# Total proteome of wild-type and ROCK1-deficient mouse B cells stimulated through BCR and CD40, with or without a TLR9 ligand [1-459 of 918]

CD23-positive splenic B cells were purified from wild-type mice and from mice with B cell-specific deletion of Rock1 (floxed Rock1 removed by CD23-Cre). The cells were cultured for three days with anti-IgM and anti-CD40, either alone or together with a TLR9 ligand (CpG DNA), which pushes B cells toward plasma cell differentiation. ROCK1 is a Rho-associated serine/threonine kinase best known for controlling the actin–myosin cytoskeleton, and in B cells it has been proposed to phosphorylate and stabilize the transcriptional repressor BACH2. These protein levels come from the non-phosphorylated peptide fraction left over after phosphopeptide enrichment, so they reflect total protein abundance.

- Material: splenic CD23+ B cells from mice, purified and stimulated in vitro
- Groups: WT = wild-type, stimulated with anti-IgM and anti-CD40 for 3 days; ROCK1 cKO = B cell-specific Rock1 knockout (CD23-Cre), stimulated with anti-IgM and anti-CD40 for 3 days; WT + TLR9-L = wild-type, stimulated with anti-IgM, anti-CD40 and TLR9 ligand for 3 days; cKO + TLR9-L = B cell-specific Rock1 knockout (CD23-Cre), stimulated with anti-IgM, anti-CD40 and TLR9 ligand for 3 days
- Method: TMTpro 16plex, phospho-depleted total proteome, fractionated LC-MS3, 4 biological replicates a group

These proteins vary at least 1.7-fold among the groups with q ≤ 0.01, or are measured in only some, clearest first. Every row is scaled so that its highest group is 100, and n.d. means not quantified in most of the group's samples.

symbol	protein name	WT	ROCK1 cKO	WT + TLR9-L	cKO + TLR9-L
Cdh17	Cadherin-17	2	1	100	83
Sirpa	Signal-regulatory protein alpha	86	100	6	6
Msi1	RNA-binding protein Musashi homolog 1	71	100	<1	6
Marcks	Myristoylated alanine-rich C-kinase substrate	94	100	7	9
Ca5b	Carbonic anhydrase 5B, mitochondrial	6	6	85	100
Nfkbiz	NF-kappa-B inhibitor zeta	8	7	100	93
Rock1	Rho-associated protein kinase 1	100	9	91	12
Hnf1b	Hepatocyte nuclear factor 1-beta	12	12	100	93
Tacc2	Transforming acidic coiled-coil-containing protein 2	87	100	4	5
Fcrl5	Fc receptor-like protein 5	19	13	100	90
Fcer2	Low affinity immunoglobulin epsilon Fc receptor	100	84	7	8
Tnip3	TNFAIP3-interacting protein 3	11	12	100	99
Eno3	Beta-enolase	75	100	10	11
Vsir	V-type immunoglobulin domain-containing suppressor of T-cell activation	7	6	84	100
Akap5	A-kinase anchor protein 5	100	91	12	17
Slc7a3	AA_permease_C domain-containing protein	12	12	100	93
Il1rn	Interleukin-1	7	8	94	100
Alpl	Alkaline phosphatase	14	12	100	89
Ggt1	Glutathione hydrolase 1 proenzyme	8	10	100	81
Milr1	Allergin-1	15	14	99	100
Cd93	Complement component C1q receptor	16	15	98	100
Lrrc25	Leucine rich repeat containing 25	16	15	100	81
Palm	MKIAA0270 protein	15	17	100	91
Zc3h12c	Probable ribonuclease ZC3H12C	77	100	12	12
Agrn	Agrin	16	19	95	100
Steap4	Metalloreductase STEAP4	5	5	100	94
Padi2	Protein-arginine deiminase	20	21	100	98
Gm45837	Phosphodiesterase	18	15	100	88
Asns	Asparagine synthetase [glutamine-hydrolyzing]	16	16	87	100
Gatm	Glycine amidinotransferase, mitochondrial	19	18	95	100
Plcd3	1-phosphatidylinositol 4,5-bisphosphate phosphodiesterase delta-3	17	17	100	94
Mpeg1	Macrophage-expressed gene 1 protein	86	100	14	15
Cpm	Carboxypeptidase M	19	14	100	85
Ermn	Ermin	12	18	91	100
Kmo	Kynurenine 3-monooxygenase	100	87	18	17
Kctd12	BTB/POZ domain-containing protein KCTD12	100	97	19	19
Pcbd1	Pterin-4-alpha-carbinolamine dehydratase	15	18	100	98
Chac2	Putative glutathione-specific gamma-glutamylcyclotransferase 2	23	23	98	100
Eaf2	ELL-associated factor 2	19	19	89	100
Pacsin1	Protein kinase C and casein kinase substrate in neurons protein 1	91	100	18	18
Ass1	Argininosuccinate synthase	78	100	19	21
Emb	Uncharacterized protein	19	18	100	92
Atg4a	Cysteine protease	24	22	94	100
Vav3	Guanine nucleotide exchange factor VAV3	96	100	28	30
Pls1	Plastin-1	14	12	89	100
Gdpd1	Lysophospholipase D GDPD1	21	22	97	100
Dpp4	Dipeptidyl peptidase 4	23	22	100	89
Osbpl3	Oxysterol-binding protein	14	15	84	100
Nab2	NGFI-A-binding protein 2	81	100	24	28
Tgfb1	Transforming growth factor beta	88	100	21	23
Zeb2	Zinc finger E-box-binding homeobox 2	25	23	100	93
Fcmr	Fas apoptotic inhibitory molecule 3	100	89	19	22
Rbm47	RNA-binding protein 47	15	16	87	100
HC	MAb 110 heavy chain	14	13	93	100
Epha2	Ephrin type-A receptor 2	18	19	86	100
Dapk2	Death-associated protein kinase 2	26	24	99	100
Plxnb2	Plexin-B2	25	25	100	98
Matk	Tyrosine-protein kinase	100	85	22	24
Thbs3	Thrombospondin-3	16	14	70	100
Cth	Cystathionine gamma-lyase	19	21	80	100
Ero1b	ERO1-like protein beta	25	26	100	99
Arid5a	AT-rich interactive domain-containing protein 5A	29	24	100	97
Gch1	GTP cyclohydrolase 1	18	26	88	100
Capn5	Calpain catalytic domain-containing protein	31	28	100	91
Akr1c13	MKIAA4014 protein	21	22	83	100
Slc16a3	MFS domain-containing protein	19	18	95	100
Sdc4	Syndecan-4	28	20	100	96
Slc4a7	Anion exchange protein	29	28	100	95
Ksr2	Kinase suppressor of Ras 2	100	78	19	21
Cd274	Programmed cell death 1 ligand 1	23	21	100	86
Itgb3	Integrin beta-3	19	28	100	95
Poglut3	Protein O-glucosyltransferase 3	99	100	30	29
Pabir1	P2R1A-PPP2R2A-interacting phosphatase regulator 1	82	100	26	32
Ddit3	C/EBP zeta	21	15	100	91
Cadm1	Adhesion protein RA175N	71	100	6	10
X5J4F8	IgM heavy chain VDJ region	26	26	91	100
Cd36	Platelet glycoprotein 4	31	26	100	81
Rassf6	Ras association domain-containing protein 6	23	22	77	100
Serpinb9	Leukocyte elastase inhibitor	29	32	95	100
Inpp4b	Phosphatidylinositol-3,4-bisphosphate 4-phosphatase	96	100	31	33
B4galnt1	Beta-1,4-N-acetyl-galactosaminyl transferase 1	93	100	27	29
Rcor2	REST corepressor 2	26	23	100	98
Camk1	Protein kinase domain-containing protein	26	20	100	83
Rbpj	Uncharacterized protein	79	100	25	26
Zap70	Tyrosine-protein kinase ZAP-70	100	89	20	22
Renbp	N-acylglucosamine 2-epimerase	94	100	28	33
Grb7	Growth factor receptor-bound protein 7	30	26	100	97
Tha1	Threonine aldolase 1	27	19	100	89
Pik3c2a	Phosphatidylinositol-4-phosphate 3-kinase	36	36	100	92
Syne2	Nesprin-2	95	100	30	30
Stard5	StAR-related lipid transfer protein 5	37	31	100	92
Ephx1	Epoxide hydrolase 1	91	100	28	31
Gvin1	Interferon-induced very large GTPase 1	30	27	100	93
Cblb	E3 ubiquitin-protein ligase CBL-B	35	31	100	93
Pck2	Phosphoenolpyruvate carboxykinase (GTP)	29	26	96	100
Dennd3	DENN domain-containing protein 3	34	32	100	95
Ddt	D-dopachrome tautomerase	34	32	100	83
Slc43a1	Large neutral amino acids transporter small subunit 3	25	24	100	96
Metap2	Methionine aminopeptidase 2	100	80	27	28
Ldhb	L-lactate dehydrogenase	18	19	100	91
Sdc1	Syndecan	76	100	18	19
Ctsl	Uncharacterized protein	33	28	100	99
Aldoc	Fructose-bisphosphate aldolase C	27	20	100	85
Mzb1	Marginal zone B- and B1-cell-specific protein	31	29	93	100
Cd2	T-cell surface antigen CD2	32	25	100	89
Rgs10	Regulator of G-protein signalling 10	100	76	27	28
Melk	Maternal embryonic leucine zipper kinase	81	100	24	28
ARHGAP18	ARHGAP18	37	33	100	92
Rab3ip	Rab-3A-interacting protein	35	33	100	86
Ccr1	C-C chemokine receptor type 1	100	88	20	22
Lad1	Ladinin-1	57	100	17	18
Dennd4a	DENN/MADD domain-containing 4A	35	36	93	100
Abhd6	Monoacylglycerol lipase ABHD6	100	97	35	33
Rab3b	Ras-related protein Rab-3B	26	20	100	79
Nrgn	Neurogranin	75	100	13	15
Ddah2	Putative hydrolase DDAH2	34	32	100	94
Septin10	Septin-10	95	100	30	34
Evi2a	Protein EVI2A	94	100	34	34
Mbp	Myelin basic protein	95	100	27	26
Gstt2	Glutathione S-transferase theta-2	31	29	100	93
Raet1b	Retinoic acid early-inducible protein 1-beta	81	100	25	23
Serpinb6b	NK13	27	35	95	100
Zbtb20	Zinc finger and BTB domain-containing protein 20	100	88	23	26
Pfkm	ATP-dependent 6-phosphofructokinase, muscle type	35	36	100	97
Bpgm	Phosphoglycerate mutase	31	30	100	91
Psat1	Phosphoserine aminotransferase	29	28	94	100
Gstt1	Glutathione S-transferase theta-1	23	25	100	95
Tnfrsf18	Tumor necrosis factor receptor superfamily member 18	100	97	21	24
A2N494	Aberrantly recombined kappa chain Vk8/J1 region	33	34	98	100
Calcoco1	Calcium-binding and coiled-coil domain-containing protein 1	79	100	29	33
Atp1b1	Sodium/potassium-transporting ATPase subunit beta	29	29	89	100
Grpel2	GrpE protein homolog 2, mitochondrial	37	35	100	98
X5J4Q3	IgM heavy chain VDJ region	28	29	100	86
Rrad	GTP-binding protein	37	42	100	98
2900026A02Rik	RIKEN cDNA 2900026A02 gene	86	100	25	24
Sun2	SUN domain-containing protein 2	98	100	40	38
Tlr7	Toll like receptor 7	92	100	31	32
Aicda	Single-stranded DNA cytosine deaminase	23	23	88	100
Pygl	Glycogen phosphorylase, liver form	34	31	100	91
Ccl3	C-C motif chemokine	27	30	91	100
Phlpp1	PH domain leucine-rich repeat-containing protein phosphatase 1	81	100	30	31
Foxm1	Forkhead box M1	79	100	25	30
Dnmt3a	DNA (cytosine-5)-methyltransferase 3A	91	100	33	32
Anxa1	Annexin	36	32	100	81
Na	Variable domain of Fab 54-5C10-A heavy chain	32	30	75	100
Gmfg	Glia maturation factor gamma	36	28	100	92
Syk	Tyrosine-protein kinase	31	28	90	100
Pclaf	PCNA-associated factor	87	100	22	27
1700017B05Rik	Uncharacterized protein	41	45	99	100
G0YP42	Anti-human Langerin 2G3 lambda chain	35	38	89	100
Rgs3	Regulator of G-protein signaling 3	92	100	37	41
Ada	Adenosine deaminase	41	33	94	100
Inpp4a	Phosphatidylinositol-3,4-bisphosphate 4-phosphatase	98	100	41	42
Hemgn	Hemogen	29	23	100	93
Sec24d	Sec24-related gene family, member D (S. cerevisiae)	32	32	87	100
Irak2	Interleukin-1 receptor-associated kinase-like 2	39	36	100	89
Nck2	Cytoplasmic protein NCK2	34	24	100	90
Nrp1	Uncharacterized protein	70	100	23	27
Bag2	BAG family molecular chaperone regulator 2	36	37	96	100
Neil1	Endonuclease 8-like 1	42	38	100	99
X5J4T2	IgG1 heavy chain VDJ region	32	32	95	100
Ankrd27	Ankyrin repeat domain-containing protein 27	88	100	37	38
Srgn	Serglycin	24	21	74	100
Pitpnm1	Membrane-associated phosphatidylinositol transfer protein 1	41	40	100	96
Idh2	Isocitrate dehydrogenase [NADP], mitochondrial	40	36	100	98
Il10rb	Interleukin 10 receptor 2	92	100	27	30
Fhl3	Four and a half LIM domains protein 3	100	100	35	38
Spata13	Spermatogenesis-associated protein 13	41	33	100	89
Hck	Tyrosine-protein kinase HCK	34	31	100	94
Ak4	Adenylate kinase 4, mitochondrial	29	18	100	98
Gpr183	G-protein coupled receptor 183	100	89	31	31
Nfkbid	NF-kappa-B inhibitor delta	100	89	34	32
Mctp2	Multiple C2 and transmembrane domain-containing protein 2	37	33	100	88
Tubb6	Tubulin beta chain	39	42	100	99
Map2	Microtubule-associated protein	26	32	98	100
Cdkn2a	Tumor suppressor ARF	25	28	73	100
Epb41l5	Band 4.1-like protein 5	40	41	100	100
Ms4a6b	Membrane-spanning 4-domains subfamily A member 6B	24	28	100	91
Axl	Tyrosine-protein kinase receptor UFO	76	100	25	24
Notch1	Neurogenic locus notch homolog protein 1	40	38	100	95
Ckb	Creatine kinase B-type	33	35	100	100
Nfkb2	Nuclear factor NF-kappa-B p100 subunit	85	100	41	45
Kdm5b	Lysine-specific demethylase 5B	40	38	100	96
Narf	Nuclear prelamin A recognition factor	39	36	100	94
Rasgrp2	RAS guanyl-releasing protein 2	43	33	100	83
Fundc2	FUN14 domain-containing protein 2	100	94	44	37
Minpp1	Multiple inositol polyphosphate phosphatase 1	41	44	96	100
Eps8	SH3 domain-containing protein	35	37	94	100
Cd5	T-cell surface glycoprotein CD5	73	100	26	30
Tk1	Thymidine kinase	100	97	39	44
Apobec1	C->U-editing enzyme APOBEC-1	34	34	100	96
Igh	Igh protein	28	30	77	100
Ccne2	G1/S-specific cyclin-E2	100	95	34	33
Hlcs	Biotin--protein ligase	94	100	33	38
Sod1	Superoxide dismutase [Cu-Zn]	28	44	40	100
Osbpl5	Oxysterol-binding protein-related protein 5	38	33	100	91
Rel	Proto-oncogene c-Rel	97	100	45	46
Nectin1	Nectin-1	87	100	30	34
Ric1	Guanine nucleotide exchange factor subunit RIC1	46	46	100	99
Ifngr1	Interferon gamma receptor 1	100	89	42	38
Bid	BH3-interacting domain death agonist	100	81	37	39
Il4i1	Amine oxidase	86	100	37	44
Fam3c	Protein FAM3C	100	99	40	42
Lasp1	LIM and SH3 domain protein 1	100	99	46	45
Ksr1	Kinase suppressor of Ras 1	50	46	95	100
Ptpn22	Tyrosine-protein phosphatase non-receptor type 22	38	40	96	100
Glipr1	Glioma pathogenesis-related protein 1	30	42	91	100
Parp8	Poly [ADP-ribose] polymerase	69	100	29	27
Ptprj	Protein-tyrosine-phosphatase	100	91	42	37
Mmtag2	Multiple myeloma tumor-associated protein 2 homolog	97	100	43	41
Elmo2	Engulfment and cell motility protein 2	100	99	45	48
Nusap1	Nucleolar and spindle-associated protein 1	75	100	31	35
Neu1	Exo-alpha-sialidase	46	38	94	100
Csrp2	Smooth muscle LIM protein	87	100	37	31
Actn1	Alpha-actinin-1	100	88	39	42
Pitpnc1	Cytoplasmic phosphatidylinositol transfer protein 1	42	42	97	100
Auh	Methylglutaconyl-CoA hydratase, mitochondrial	41	41	100	92
Zyx	Uncharacterized protein	99	100	47	44
Ccna2	Cyclin-A2	73	100	30	31
Sh3kbp1	SH3 domain-containing kinase-binding protein 1	100	85	50	46
Prag1	Inactive tyrosine-protein kinase PRAG1	42	42	100	99
Aebp2	AE binding protein 2	82	100	37	40
Rhbdf2	Inactive rhomboid protein 2	39	34	100	100
Wwc2	Protein WWC2	33	41	100	96
P01660	Ig kappa chain V-III region PC 3741/TEPC 111	50	36	100	94
Trex1	Three-prime repair exonuclease 1	96	100	43	46
Jade2	E3 ubiquitin-protein ligase Jade-2	100	99	46	47
Rhoh	Ras homolog gene family, member H	36	36	100	85
Cdk2ap1	Cyclin-dependent kinase 2-associated protein 1	89	100	38	40
Bcl3	B-cell lymphoma 3 protein homolog	40	40	100	97
Uhrf1	E3 ubiquitin-protein ligase UHRF1	89	100	36	43
Pafah1b3	SGNH_hydro domain-containing protein	43	41	100	95
Mtss1	MKIAA0429 protein	48	45	100	93
Lck	Proto-oncogene tyrosine-protein kinase LCK	100	96	42	47
Acadm	Medium-chain specific acyl-CoA dehydrogenase, mitochondrial	48	42	100	95
Pvr	Poliovirus receptor	39	39	100	94
Zc3h12a	Endoribonuclease ZC3H12A	100	88	39	40
Ptms	Ptms protein	96	100	37	38
Nfatc2	Nuclear factor of activated T-cells, cytoplasmic 2	100	90	46	44
Sfxn2	Sidoreflexin	100	93	45	37
Tdg	G/T mismatch-specific thymine DNA glycosylase	44	42	91	100
Cyp4f3	Cytochrome P450 4F3	44	35	100	84
Igf2r	Insulin-like growth factor 2 receptor	44	46	97	100
Hip1	Huntingtin-interacting protein 1	99	100	43	43
Ptpn12	Tyrosine-protein phosphatase non-receptor type 12	49	47	100	99
Cirbp	Cold-inducible RNA-binding protein	100	89	44	40
Twsg1	Twisted gastrulation protein homolog 1	40	40	99	100
Phc1	Polyhomeotic-like protein 1	100	97	49	40
Cd86	T-lymphocyte activation antigen CD86	100	88	36	32
Calhm2	Uncharacterized protein	100	90	39	35
Irak1	Interleukin-1 receptor-associated kinase 1	100	95	43	46
Hk2	Hexokinase-2	43	44	98	100
Dpcd	Protein DPCD	45	45	100	95
Bst2	Bone marrow stromal antigen 2	39	38	89	100
Kif20a	Kinesin-like protein KIF20A	71	100	36	43
Tle4	Uncharacterized protein	98	100	43	48
Zfp36l1	mRNA decay activator protein ZFP36L1	96	100	46	51
Stom	Stomatin	100	81	36	35
Bcat1	Branched-chain-amino-acid aminotransferase	38	42	100	98
Pear1	Platelet endothelial aggregation receptor 1	40	35	100	81
Nckipsd	NCK-interacting protein with SH3 domain	97	100	32	42
Castor2	Cytosolic arginine sensor for mTORC1 subunit 2	39	43	100	98
Actg1	Actin, cytoplasmic 2	92	100	38	39
Slc25a46	Mitochondrial outer membrane protein SLC25A46	100	91	36	36
Card11	Caspase recruitment domain-containing protein 11	100	94	51	50
Nbr1	Next to BRCA1 gene 1 protein	42	48	100	96
P01661	Ig kappa chain V-III region MOPC 63	42	35	100	88
Pcna	Proliferating cell nuclear antigen	88	100	40	43
Crlf2	Cytokine receptor-like factor 2	100	94	45	43
Pgm1	Pgm2 protein	49	42	100	95
Ccr6	CC Chemokine LARC specific receptor	100	99	38	40
Fam111a	Serine protease FAM111A	77	100	34	36
Herc4	Probable E3 ubiquitin-protein ligase HERC4	97	100	50	50
Galk1	Galactokinase 1	49	47	100	96
Fbln1	Fibulin-1	33	37	80	100
Sell	CD62 antigen-like family member L	100	82	28	32
Cd69	Early activation antigen CD69	36	30	100	78
Ctnnd1	Catenin delta-1	43	45	100	100
Aldoa	Fructose-bisphosphate aldolase	49	46	100	96
Kdm4c	Lysine-specific demethylase 4C	48	51	99	100
Rad51ap1	RAD51-associated protein 1	95	100	36	42
Myef2	Myelin expression factor 2	49	49	100	95
Cdca5	Sororin	81	100	34	37
Abhd18	Protein ABHD18	51	43	100	93
Traf4	TNF receptor-associated factor 4	45	49	89	100
Cd80	Cd80 protein	27	33	53	100
Nfatc1	Nuclear factor of activated T-cells c1 isoform IA-IXL	100	94	44	51
Abracl	ABRA C-terminal-like protein	100	87	49	40
Usp45	Ubiquitin carboxyl-terminal hydrolase 45	37	46	86	100
Dstn	Destrin	43	42	100	91
Sbno2	Protein strawberry notch homolog 2	39	39	100	87
Wee1	Wee1-like protein kinase	92	100	45	48
Pakap	Paralemmin A kinase anchor protein	41	37	100	100
Cycs	Cytochrome c, somatic	59	51	100	84
Mtmr14	Phosphatidylinositol-3,5-bisphosphate 3-phosphatase MTMR14	100	99	50	53
X5J4C6	IgM heavy chain VDJ region	44	41	93	100
Chst3	Sulfotransferase	100	99	46	51
Ppt1	Palmitoyl-protein hydrolase 1	100	99	41	44
Bcl7c	B-cell CLL/lymphoma 7 protein family member C	95	100	45	44
Ahr	Aryl hydrocarbon receptor	100	89	39	42
Gmnn	Geminin	81	100	26	30
Gphn	Gephyrin	57	53	100	98
Irak4	Interleukin-1 receptor-associated kinase 4	100	86	44	45
Flvcr1	Choline/ethanolamine transporter FLVCR1	42	40	100	91
B4galt1	Uncharacterized protein	49	47	100	99
Svil	Supervillin	53	48	100	95
Ldha	L-lactate dehydrogenase	52	48	98	100
Casp8	Uncharacterized protein	57	54	100	98
Hacd3	Very-long-chain (3R)-3-hydroxyacyl-CoA dehydratase 3	46	45	100	100
Nagk	N-acetyl-D-glucosamine kinase	99	100	52	50
Yars	Tyrosine--tRNA ligase	54	50	100	97
Icam1	Ig-like domain-containing protein	100	84	46	46
Stambp	MPN domain-containing protein	49	46	100	99
Mtnap1	Mitochondrial nucleoid-associated protein 1	100	94	47	43
Lgals9	Galectin-9	50	49	100	96
Ano6	Anoctamin	48	46	100	90
Derl3	Derlin	28	33	90	100
Msmo1	Methylsterol monooxygenase 1	42	41	91	100
Got1	Aspartate aminotransferase, cytoplasmic	53	51	100	96
Acsl4	Long-chain-fatty-acid--CoA ligase 4	53	48	100	94
Scimp	SLP adapter and CSK-interacting membrane protein	41	39	99	100
Pdcd4	Programmed cell death protein 4	100	94	50	49
Pik3cg	Phosphatidylinositol 4,5-bisphosphate 3-kinase catalytic subunit gamma isoform	97	100	53	48
Cdca3	Cell division cycle-associated protein 3	82	100	33	37
Lig4	DNA ligase	40	45	89	100
Dlgap5	Disks large-associated protein 5	78	100	35	37
Acox1	Peroxisomal acyl-coenzyme A oxidase 1	47	47	100	92
Flna	Filamin-A	100	91	51	50
Eif4e3	Eukaryotic translation initiation factor 4E type 3	33	32	75	100
Tmem154	Transmembrane protein 154	100	94	45	46
Hkdc1	Hexokinase HKDC1	42	41	94	100
Zhx2	Uncharacterized protein	89	100	46	48
Smpdl3a	Cyclic GMP-AMP phosphodiesterase SMPDL3A	44	44	100	100
Nhlrc3	NHL repeat-containing protein 3	43	44	100	93
Mapk8ip3	C-Jun-amino-terminal kinase-interacting protein 3	40	37	78	100
Msrb2	Methionine-R-sulfoxide reductase B2, mitochondrial	100	100	45	46
Nars1	Asparagine--tRNA ligase, cytoplasmic	48	49	98	100
Lgmn	Legumain	48	42	100	92
Pxdc1	PX domain-containing protein 1	100	89	40	36
P01631	Ig kappa chain V-II region 26-10	39	40	95	100
Zbtb33	Zinc finger and BTB domain containing 33	54	54	100	98
Nfkb1	Nuclear factor NF-kappa-B p105 subunit	98	100	51	54
Atg9a	Autophagy-related protein 9	46	45	100	89
Cks1b	Cyclin-dependent kinases regulatory subunit 1	91	100	35	39
Fgr	Tyrosine-protein kinase Fgr	100	100	41	43
Acss2	Propionate--CoA ligase	52	46	100	88
Mthfd2	Bifunctional methylenetetrahydrofolate dehydrogenase/cyclohydrolase, mitochondrial	43	44	95	100
Bsg	Basigin	35	36	77	100
Stx7	Syntaxin-7	55	51	100	90
Gvin3	Interferon-induced very large GTPase 1	52	46	100	99
Rab20	RAB20, member RAS oncogene family	36	44	100	96
Aldh18a1	Delta-1-pyrroline-5-carboxylate synthase	51	49	98	100
Rrm2b	Ribonucleoside-diphosphate reductase subunit M2 B	52	50	100	91
Marcksl1	MARCKS-related protein	86	100	38	43
Ighd	Immunoglobulin heavy constant delta	100	76	41	37
Fgd3	FYVE, RhoGEF and PH domain-containing protein 3	54	49	100	96
Rras2	Ras-related protein R-Ras2	54	50	100	87
Pfkl	ATP-dependent 6-phosphofructokinase, liver type	48	43	100	100
Plek	Pleckstrin	90	100	52	58
Acsl1	Long-chain-fatty-acid--CoA ligase 1	55	53	100	92
X5J4X2	IgM heavy chain VDJ region	48	49	91	100
Lars1	Leucine--tRNA ligase, cytoplasmic	53	54	97	100
Gtdc1	Glycosyltransferase-like domain-containing protein 1	45	44	96	100
X5J4Q6	IgM heavy chain VDJ region	46	43	100	98
Foxp4	Forkhead box protein P4	100	98	53	51
Ndufa4	Cytochrome c oxidase subunit NDUFA4	100	88	43	40
Cmah	Cytidine monophosphate-N-acetylneuraminic acid hydroxylase	53	45	100	92
Ly9	Ly9 protein	100	81	50	45
Haghl	Hydroxyacylglutathione hydrolase-like protein	46	47	100	90
Kynu	Kynureninase	100	94	47	48
Vat1	Vat1 protein	84	100	39	39
Pycr1	Pyrroline-5-carboxylate reductase 1, mitochondrial	40	38	100	95
Fut8	Alpha-(1,6)-fucosyltransferase	52	51	100	95
P01662	Ig kappa chain V-III region ABPC 22/PC 9245	50	47	100	93
Extl3	Exostoses (Multiple)-like 3	93	100	45	42
Idi1	Isopentenyl-diphosphate Delta-isomerase 1	54	50	100	96
Zfp53	KRAB-containing zinc-finger protein KRAZ1	30	46	86	100
Plin2	Perilipin	45	41	100	100
Snx11	Sorting nexin-11	100	95	56	54
Fgd6	FYVE, RhoGEF and PH domain-containing protein 6	49	48	100	98
Dock9	Dedicator of cytokinesis protein 9	53	54	93	100
Pfkp	ATP-dependent 6-phosphofructokinase, platelet type	48	54	93	100
Sdcbp	Uncharacterized protein	58	47	100	93
Cyb561a3	Lysosomal membrane ascorbate-dependent ferrireductase CYB561A3	95	100	50	44
Hbs1l	HBS1-like protein	50	53	100	97
Senp6	Sentrin-specific protease 6	56	56	100	93
Cryl1	L-gulonate 3-dehydrogenase	100	86	48	45
Txnip	Thioredoxin-interacting protein	46	40	96	100
Casp4	Caspase-4	96	100	53	55
Pip5k1c	Phosphatidylinositol 4-phosphate 5-kinase type-1 gamma	100	90	49	50
Heatr6	HEAT repeat-containing protein 6	55	55	100	97
Fscn1	Fascin	26	31	87	100
Cecr2	Chromatin remodeling regulator CECR2	47	53	98	100
Ube2c	Ubiquitin-conjugating enzyme E2 C	79	100	42	46
Gpcpd1	Glycerophosphocholine phosphodiesterase GPCPD1	94	100	52	57
Ablim1	Actin-binding LIM protein 1	58	47	100	89
Baiap2	Brain-specific angiogenesis inhibitor 1-associated protein 2	97	100	46	52
Cbfa2t3	Core-binding factor, runt domain, alpha subunit 2, translocated to, 3 (Human)	100	95	45	50
Gimap3	GTPase IMAP family member 3	44	39	100	84
Atg2b	Autophagy-related protein 2 homolog B	57	59	94	100
Tpm1	Tropomyosin alpha-1 chain	54	45	100	92
Cbl	E3 ubiquitin-protein ligase CBL	56	52	93	100
Golim4	Golgi integral membrane protein 4	94	100	51	52
Aars1	Alanine--tRNA ligase, cytoplasmic	50	51	94	100
Atf6	Cyclic AMP-dependent transcription factor ATF-6 alpha	44	48	100	99
Cd1d1	Antigen-presenting glycoprotein CD1d1	100	86	47	41
Mgarp	Protein MGARP	44	27	100	91
X5J5B7	IgM heavy chain VDJ region	53	46	100	96
Aldh16a1	Aldehyde dehydrogenase family 16 member A1	100	94	59	55
Ptgr1	Prostaglandin reductase 1	49	48	100	99
Higd1a	HIG1 domain family member 1A, mitochondrial	41	45	100	92
X5J4F7	IgM heavy chain VDJ region	50	44	100	86
Htra2	PDZ domain-containing protein	56	55	100	96
Cmas	CMP-N-acetylneuraminic acid synthase	54	52	100	100
Postn	Periostin	35	38	92	100
Mbnl3	Uncharacterized protein	51	45	96	100
Iars1	Isoleucine--tRNA ligase, cytoplasmic	54	57	94	100
Ccnd3	Cyclin N-terminal domain-containing protein	48	49	100	94
Pgm2l1	Glucose 1,6-bisphosphate synthase	50	48	100	91
Gas7	Growth arrest-specific protein 7	31	38	100	96
Rbpms	RNA-binding protein with multiple-splicing	100	100	37	40
Jak2	Tyrosine-protein kinase JAK2	92	100	46	55
Ifi30	Gamma-interferon-inducible lysosomal thiol reductase	40	45	90	100
Edrf1	Erythroid differentiation-related factor 1	53	55	95	100
Ahsa2	Activator of 90 kDa heat shock protein ATPase homolog 2	55	55	99	100
Retreg1	Reticulophagy regulator 1	76	100	39	39
Tecpr1	Tectonin beta-propeller repeat-containing protein 1	51	47	100	85
Ppp1r16b	Uncharacterized protein	58	53	100	93
Dusp3	Dual specificity protein phosphatase	47	52	100	88
Tgtp2	T-cell-specific guanine nucleotide triphosphate-binding protein 2	42	45	98	100
Q2VR03	Anti-lipoteichoic acid heavy chain variable region	74	100	37	43
Arhgap4	Rho GTPase-activating protein 4	100	89	52	51
VH186.2-D-J-C	VH186.2-D-J-C mu protein	57	44	100	97
Fcgr2b	Fc receptor, IgG, low affinity IIb	54	49	100	92
Plaat3	Phospholipase A and acyltransferase 3	56	50	99	100
Utrn	Cytoskeletal protein	60	51	100	97
Elk3	ETS domain-containing protein Elk-3	96	100	52	49
Sh2d3c	SH2 domain-containing protein 3C	100	100	58	58
Phyh	Phytanoyl-CoA dioxygenase, peroxisomal	53	53	100	91
X5J4N6	IgM heavy chain VDJ region	50	46	87	100
Kcna3	Potassium voltage-gated channel subfamily A member 3	45	51	92	100
Gnas	Guanine nucleotide-binding protein G(s) subunit alpha isoforms short	56	52	100	98
Fbxo5	F-box only protein 5	90	100	46	51
Coro2a	Coronin	100	98	51	49
Dgkh	Diacylglycerol kinase eta	89	100	46	46
Tns3	Tensin-3	46	43	100	90
Mxd4	Max dimerization protein 4	100	82	40	53
Rftn1	Raftlin	100	96	45	50
Glipr2	Golgi-associated plant pathogenesis-related protein 1	44	54	87	100
Iqgap3	IQ motif-containing GTPase-activating protein 3	87	100	42	45
Rnf168	E3 ubiquitin-protein ligase RNF168	100	91	43	45
Ero1a	Ero1l protein	47	52	96	100
Cetn3	Centrin-3	92	100	54	59
Rgp1	RAB6A-GEF complex partner protein 2	48	52	100	96
Arhgap5	Rho GTPase activating protein 5	52	53	100	90
Slc15a3	Solute carrier family 15 member 3	85	100	39	40
Usp3	Ubiquitin carboxyl-terminal hydrolase 3	48	48	98	100
Vps54	Vacuolar protein sorting-associated protein 54	49	52	100	93
Slc16a1	Monocarboxylate transporter 1	48	50	93	100

Rock1 itself drops to about a tenth of wild-type levels in both knockout groups, which confirms the deletion. Most of the other large differences follow the TLR9 ligand rather than genotype. NF-κB targets such as Nfkbiz, Tnip3 and Il1rn rise with TLR9 stimulation, along with Alpl and Fcrl5, while CD23 (Fcer2), Sirpa, Marcks and Zbtb20 are much higher in cells given anti-IgM and anti-CD40 alone.